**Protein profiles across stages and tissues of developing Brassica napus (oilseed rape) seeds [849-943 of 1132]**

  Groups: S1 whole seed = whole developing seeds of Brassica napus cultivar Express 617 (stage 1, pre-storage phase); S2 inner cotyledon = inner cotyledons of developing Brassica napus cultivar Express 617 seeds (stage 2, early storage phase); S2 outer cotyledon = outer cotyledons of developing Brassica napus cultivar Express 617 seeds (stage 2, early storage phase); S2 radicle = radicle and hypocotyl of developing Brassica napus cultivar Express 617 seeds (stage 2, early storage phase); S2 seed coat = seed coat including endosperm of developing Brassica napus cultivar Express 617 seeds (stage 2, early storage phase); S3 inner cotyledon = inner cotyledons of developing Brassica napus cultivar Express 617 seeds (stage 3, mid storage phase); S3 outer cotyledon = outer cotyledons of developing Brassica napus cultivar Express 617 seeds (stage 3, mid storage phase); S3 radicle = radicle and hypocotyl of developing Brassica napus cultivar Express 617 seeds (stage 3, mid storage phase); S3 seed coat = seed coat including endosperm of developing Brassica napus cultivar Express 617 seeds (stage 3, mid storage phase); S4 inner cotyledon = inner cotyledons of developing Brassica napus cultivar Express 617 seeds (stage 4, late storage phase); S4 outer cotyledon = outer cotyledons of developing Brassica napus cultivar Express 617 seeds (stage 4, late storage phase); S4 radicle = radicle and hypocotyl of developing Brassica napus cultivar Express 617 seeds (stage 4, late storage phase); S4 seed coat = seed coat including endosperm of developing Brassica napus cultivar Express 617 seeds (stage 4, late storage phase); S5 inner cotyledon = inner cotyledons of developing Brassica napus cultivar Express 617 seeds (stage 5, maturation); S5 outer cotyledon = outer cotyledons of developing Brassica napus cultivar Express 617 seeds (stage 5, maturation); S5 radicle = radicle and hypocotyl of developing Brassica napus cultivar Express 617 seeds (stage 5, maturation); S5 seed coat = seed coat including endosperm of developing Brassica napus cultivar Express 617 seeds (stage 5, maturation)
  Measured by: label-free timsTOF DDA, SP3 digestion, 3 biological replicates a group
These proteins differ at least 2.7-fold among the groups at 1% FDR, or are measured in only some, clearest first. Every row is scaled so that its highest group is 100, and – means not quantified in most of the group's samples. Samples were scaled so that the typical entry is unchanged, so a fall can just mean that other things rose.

gene_or_accession	protein_name	S1 whole seed	S2 inner cotyledon	S2 outer cotyledon	S2 radicle	S2 seed coat	S3 inner cotyledon	S3 outer cotyledon	S3 radicle	S3 seed coat	S4 inner cotyledon	S4 outer cotyledon	S4 radicle	S4 seed coat	S5 inner cotyledon	S5 outer cotyledon	S5 radicle	S5 seed coat
C03p91410.1_BnaDAR	XP_013628861.1 phosphoenolpyruvate carboxylase 1	86	41	37	46	95	40	58	61	88	54	52	69	100	73	69	92	92
A05p37070.1_BnaDAR	XP_013638069.1 bifunctional protein FolD 2	99	51	68	64	100	76	66	75	93	75	77	81	88	39	24	48	42
A08p07650.1_BnaDAR		49	76	67	82	75	72	66	77	67	100	86	100	75	59	59	25	62
A09p46040.1_BnaDAR	XP_009117152.2 peroxiredoxin-2E, chloroplastic	29	60	68	61	30	64	77	48	36	85	94	100	46	75	81	50	74
A08p26950.1_BnaDAR		44	89	71	76	41	87	87	100	48	79	53	98	50	37	52	59	28
C02p23370.1_BnaDAR	NP_001302805.1 very-long-chain 3-oxoacyl-CoA reductase 1	46	64	57	66	40	100	94	79	44	84	73	51	38	30	43	37	20
C03p55580.1_BnaDAR	XP_013685128.1 cycloartenol synthase-like	76	63	55	70	66	78	48	82	70	93	68	100	26	–	37	–	28
A10p06230.1_BnaDAR	XP_013746864.1 serpin-ZX	40	39	39	33	42	47	40	47	42	48	65	67	40	100	90	83	89
A03p14400.1_BnaDAR		65	46	43	49	77	49	46	43	81	43	50	18	100	–	–	–	55
A01p27150.1_BnaDAR		36	58	70	56	47	48	47	43	59	78	70	60	81	100	100	21	100
A06p32620.1_BnaDAR	XP_013643320.1 2-oxoglutarate dehydrogenase, mitochondrial-like	62	36	40	40	60	44	43	54	55	56	59	53	66	88	95	100	96
A08p24230.1_BnaDAR	XP_009109561.1 NPC intracellular cholesterol transporter 1	71	21	28	38	77	36	30	38	69	58	41	55	79	25	23	34	100
A03p64410.1_BnaDAR		–	63	57	70	–	68	58	74	–	93	81	100	–	81	77	69	25
C06p49920.1_BnaDAR	XP_013590387.1 PREDICTED: uncharacterized protein LOC106298796	31	–	–	–	38	–	–	–	44	23	18	–	40	50	23	–	100
A06p20820.1_BnaDAR	XP_009149965.2 protein TOC75-3, chloroplastic	65	100	90	83	57	89	88	68	57	75	49	55	43	44	41	32	48
A03p53840.1_BnaDAR	XP_033143987.1 leucoanthocyanidin dioxygenase isoform X1	26	–	–	–	55	–	–	–	52	–	–	–	100	–	–	–	–
A06p16960.1_BnaDAR		92	100	100	74	84	73	67	86	77	46	27	27	55	48	35	64	90
A06p45700.1_BnaDAR	XP_013672553.1 probable ADP-ribosylation factor GTPase-activating protein AGD9 isoform X2	41	32	26	30	50	19	32	20	64	26	31	45	100	22	33	27	25
A06p22040.1_BnaDAR	XP_022543225.1 protein transport protein Sec24-like CEF isoform X2	100	57	67	68	82	79	44	46	87	60	49	45	71	21	55	23	36
A01p38140.1_BnaDAR	XP_009115095.2 coatomer subunit beta'-3 isoform X1	100	64	62	70	80	74	65	71	83	78	63	65	91	35	61	32	81
C01p42030.1_BnaDAR	AKN50596.1 gamma-aminobutyric acid transaminase	95	34	40	39	62	42	45	37	66	72	71	48	49	100	90	72	51
A08p16910.1_BnaDAR	XP_013656186.1 4-hydroxy-3-methylbut-2-enyl diphosphate reductase, chloroplastic	29	54	55	47	34	57	63	60	32	89	100	34	30	–	–	–	–
A08p04720.1_BnaDAR	XP_013655603.1 protein argonaute 1-like	100	21	42	41	76	43	33	40	60	40	22	57	53	32	29	42	35
A04p19460.1_BnaDAR		–	15	–	–	–	–	–	–	–	–	–	–	–	100	68	84	56
A09p65750.1_BnaDAR	XP_009118346.1 superoxide dismutase	41	27	28	26	45	47	36	40	57	47	68	72	52	100	90	77	78
A03p08330.1_BnaDAR		100	–	–	–	26	–	–	–	18	–	–	–	–	–	–	–	–
A09p10130.1_BnaDAR	XP_013661387.1 probable alpha-mannosidase At5g66150	57	59	68	57	60	79	59	60	49	100	88	71	63	27	24	–	45
C01p10520.1_BnaDAR	XP_013670953.1 peroxisomal fatty acid beta-oxidation multifunctional protein AIM1	100	49	44	42	96	61	50	43	95	76	65	73	94	98	94	30	84
C08p02620.1_BnaDAR		59	34	35	49	61	43	46	55	84	65	63	74	100	31	50	35	76
A03p59990.1_BnaDAR		96	35	44	53	96	48	48	59	100	61	66	74	89	82	85	84	65
A04p23900.1_BnaDAR	XP_018514037.2 pre-mRNA-processing-splicing factor 8A	97	95	100	79	93	97	61	77	76	47	46	23	48	35	26	41	58
C09p02100.1_BnaDAR	XP_013612334.1 cullin-1	88	88	85	100	99	77	61	52	88	54	29	21	93	20	58	65	54
C03p28270.1_BnaDAR	XP_013623988.1 embryonic protein DC-8	–	–	–	–	–	–	–	32	–	31	33	79	–	100	91	91	75
A09p39530.1_BnaDAR	XP_013642099.1 AP-4 complex subunit epsilon	84	53	42	49	73	67	57	69	100	65	27	43	69	–	37	13	27
C02p21260.1_BnaDAR	XP_013706361.1 membrane-associated protein VIPP1, chloroplastic	23	88	82	60	32	100	95	82	49	91	82	78	77	30	54	23	49
A07p21560.1_BnaDAR	XP_022544629.1 cytochrome P450 71B5	–	–	–	9	–	–	–	19	–	–	–	–	–	–	49	–	100
A06p39330.1_BnaDAR		31	45	38	48	37	74	58	55	39	90	100	58	30	67	77	69	43
C01p06570.1_BnaDAR	XP_013595770.1 cellulose synthase A catalytic subunit 1	71	–	–	–	85	–	–	–	100	–	–	–	24	–	–	–	–
C04p66100.1_BnaDAR	NP_565868.1 NAD(P)-binding Rossmann-fold superfamily protein	26	80	100	74	36	94	98	88	51	76	81	82	60	65	48	29	61
A08p33150.1_BnaDAR	XP_033133760.1 aspartic proteinase A1 isoform X1	66	29	38	42	53	47	44	34	66	68	65	67	76	78	78	100	63
A06p23440.1_BnaDAR		37	56	64	58	31	73	78	53	61	70	79	75	67	100	98	65	95
C09p41180.1_BnaDAR	XP_013612056.1 subtilisin-like protease SBT1.7	18	100	48	64	15	69	49	63	–	13	17	–	–	24	–	–	–
A05p18710.1_BnaDAR	XP_013742800.1 protein argonaute 2-like isoform X2	100	–	–	–	62	–	–	–	61	–	–	–	27	–	–	–	26
A10p19660.1_BnaDAR	XP_009120820.1 sucrose-phosphate synthase 1	89	34	35	34	79	66	48	39	93	83	81	72	90	97	92	53	100
A02p05830.1_BnaDAR		100	84	90	69	80	45	69	73	86	35	40	38	72	45	43	58	64
A07p08920.1_BnaDAR		33	38	28	44	46	38	29	40	50	39	24	55	60	100	81	78	83
C08p49360.1_BnaDAR	XP_013713928.1 leucine--tRNA ligase, cytoplasmic-like	81	79	94	100	71	82	70	77	72	83	89	72	73	28	54	59	52
A03p57700.1_BnaDAR	XP_022572685.1 protein TSS-like isoform X2	–	100	96	20	–	14	35	–	–	–	–	–	–	–	–	–	–
C09p21320.1_BnaDAR	XP_022559366.1 ATP-citrate synthase alpha chain protein 2	84	80	75	75	81	84	93	99	90	95	87	100	66	34	53	51	42
A03p04450.1_BnaDAR	XP_013680284.1 asparagine synthetase [glutamine-hydrolyzing] 3-like	61	83	98	95	38	100	75	54	36	79	71	79	27	34	62	77	54
A09p05140.1_BnaDAR		69	87	93	75	57	80	80	85	43	52	60	55	37	63	63	100	76
A09p08430.1_BnaDAR	XP_009112108.1 ultraviolet-B receptor UVR8	84	83	87	74	56	100	84	76	48	98	84	45	45	51	33	19	95
A02p05230.1_BnaDAR	XP_009126298.1 probable aspartic proteinase GIP2	34	–	13	17	–	18	14	10	–	31	17	–	–	29	47	100	–
A05p20860.1_BnaDAR	XP_009144998.1 chorismate synthase, chloroplastic	97	66	63	100	88	90	87	98	83	77	80	81	80	37	79	33	72
A06p44760.1_BnaDAR	XP_013697256.1 ATP-dependent 6-phosphofructokinase 2	26	53	42	60	34	61	72	83	54	77	81	82	38	63	85	84	100
A09p28740.1_BnaDAR		50	84	68	70	58	62	67	73	61	91	79	100	68	32	48	–	34
A03p39150.1_BnaDAR	XP_013736293.1 reticulon-4-interacting protein 1, mitochondrial-like	44	32	42	70	41	60	60	74	31	84	91	78	52	100	68	91	98
A09p45200.1_BnaDAR	XP_009115919.1 clustered mitochondria protein	58	100	89	80	55	71	73	73	48	67	58	44	53	33	46	61	31
A01p33700.1_BnaDAR		49	36	28	50	100	43	54	69	82	66	82	54	95	–	–	–	–
A08p14460.1_BnaDAR		–	–	–	–	–	20	20	56	–	58	100	52	–	–	–	–	–
A01p01890.1_BnaDAR	XP_013734991.1 patatin-like protein 3	–	–	–	–	7	–	–	–	30	22	–	–	45	13	–	53	100
A08p16760.1_BnaDAR	AAX58619.1 beta-ketoacyl-CoA synthase	–	100	82	49	–	95	88	30	–	83	66	23	–	–	–	–	–
A03p22280.1_BnaDAR	XP_009133383.1 mannose-1-phosphate guanylyltransferase 1	83	55	57	53	62	44	41	34	83	64	34	28	100	14	26	25	42
C04p68830.1_BnaDAR	XP_013687792.1 ferredoxin-dependent glutamate synthase 2, chloroplastic	77	27	23	48	80	43	20	64	76	35	41	39	100	38	41	56	53
A02p10280.1_BnaDAR	XP_009127088.1 universal stress protein PHOS32	58	38	42	46	50	53	36	52	47	57	46	50	26	100	77	75	62
A06p23280.1_BnaDAR		35	85	86	71	65	89	83	83	47	96	96	100	62	–	–	–	–
A01p39950.1_BnaDAR		47	41	33	30	58	34	43	37	59	68	64	49	62	90	95	100	78
A08p31310.1_BnaDAR	RID51862.1 hypothetical protein BRARA_H02501	–	–	–	–	–	–	–	–	–	–	–	–	–	17	31	14	100
C04p29820.1_BnaDAR	XP_013636071.1 carotenoid 9,10(9',10')-cleavage dioxygenase 1	74	42	24	46	82	60	54	59	78	94	76	74	69	100	91	36	90
A02p35160.1_BnaDAR	XP_009129443.1 uridine kinase-like protein 2, chloroplastic	86	38	43	42	84	20	30	32	92	38	55	44	100	17	16	39	28
A07p06340.1_BnaDAR	NP_001303196.1 enoyl-[acyl-carrier-protein] reductase	36	91	91	77	56	95	100	95	51	83	100	86	56	91	75	59	57
A01p08320.1_BnaDAR		35	67	80	62	29	69	67	72	41	100	93	54	27	44	49	73	48
A09p26340.1_BnaDAR	XP_009114571.1 aspartic proteinase A3 isoform X1	23	24	34	22	66	33	40	36	62	31	24	30	100	30	29	34	98
A08p08380.1_BnaDAR	XP_009107936.1 tryptophan aminotransferase-related protein 4-like	100	–	–	–	46	–	–	–	22	–	–	–	37	–	–	–	–
A09p67490.1_BnaDAR		44	–	–	–	71	–	–	–	87	–	–	–	100	–	–	–	–
A03p26160.1_BnaDAR	XP_009133847.1 glutathione S-transferase U5	35	68	67	53	33	69	59	57	33	70	97	71	42	90	92	100	97
A10p29940.1_BnaDAR	XP_013715587.1 ubiquitin-activating enzyme E1 2	61	72	93	100	74	96	87	72	83	57	41	50	69	24	31	45	53
A10p09650.1_BnaDAR		61	43	74	70	79	52	58	67	100	51	55	93	69	40	24	62	44
A09p27570.1_BnaDAR		26	51	61	54	40	59	49	48	33	91	76	44	37	78	100	67	75
A10p09160.1_BnaDAR		71	47	39	47	86	39	40	66	86	40	–	17	100	–	–	–	–
A03p27880.1_BnaDAR	XP_013680898.1 putative methylesterase 19	32	–	–	–	65	–	–	–	65	–	–	–	78	–	–	–	100
C07p48150.1_BnaDAR	XP_013737214.1 heat shock 70 kDa protein 17-like	86	44	46	58	100	48	47	58	99	44	57	37	76	44	34	23	53
A10p04060.1_BnaDAR	XP_009119162.1 ubiquitin-like modifier-activating enzyme 5	68	26	54	60	89	73	75	97	72	100	66	65	59	16	32	38	72
BNapus_Darmor_BZH_scaffold_253p00060.1_B	YP_005089942.1 rpoC2 gene product	–	95	100	43	–	27	27	–	–	–	–	–	–	–	–	–	–
C04p70840.1_BnaDAR	XP_013687981.1 outer envelope pore protein 37, chloroplastic	29	47	56	46	40	57	47	64	34	100	79	86	34	70	53	26	60
A07p44530.1_BnaDAR	XP_013650282.1 inosine-5'-monophosphate dehydrogenase 1	63	67	74	65	88	49	51	57	100	37	18	35	95	13	60	48	32
A02p22680.1_BnaDAR		57	35	36	35	49	38	30	41	54	40	55	39	54	100	71	70	81
A04p08100.1_BnaDAR		83	36	23	55	81	38	49	54	69	39	64	59	88	55	94	56	100
A01p19070.1_BnaDAR		89	54	46	60	66	76	64	68	80	100	78	70	78	–	–	–	–
A04p27770.1_BnaDAR	XP_013687552.1 cell division protein FtsZ homolog 2-1, chloroplastic-like isoform X1	40	87	90	65	62	100	74	77	68	90	100	65	67	81	44	37	24
A06p10860.1_BnaDAR	XP_009148869.1 aspartate-semialdehyde dehydrogenase	43	80	100	74	45	83	80	71	43	88	68	58	43	80	32	51	55
C08p19810.1_BnaDAR	XP_013729476.1 ATP sulfurylase 2	77	75	80	74	88	78	89	78	83	88	61	100	90	49	47	34	30
A01p16080.1_BnaDAR		20	70	100	44	31	65	64	58	39	55	49	46	57	41	38	35	23
A08p07240.1_BnaDAR	XP_022545523.1 gamma-interferon-inducible-lysosomal thiol reductase-like	100	–	–	–	40	–	–	–	26	–	–	–	19	–	–	–	–
A01p21370.1_BnaDAR		100	28	34	45	65	44	46	52	80	52	55	51	90	49	31	28	67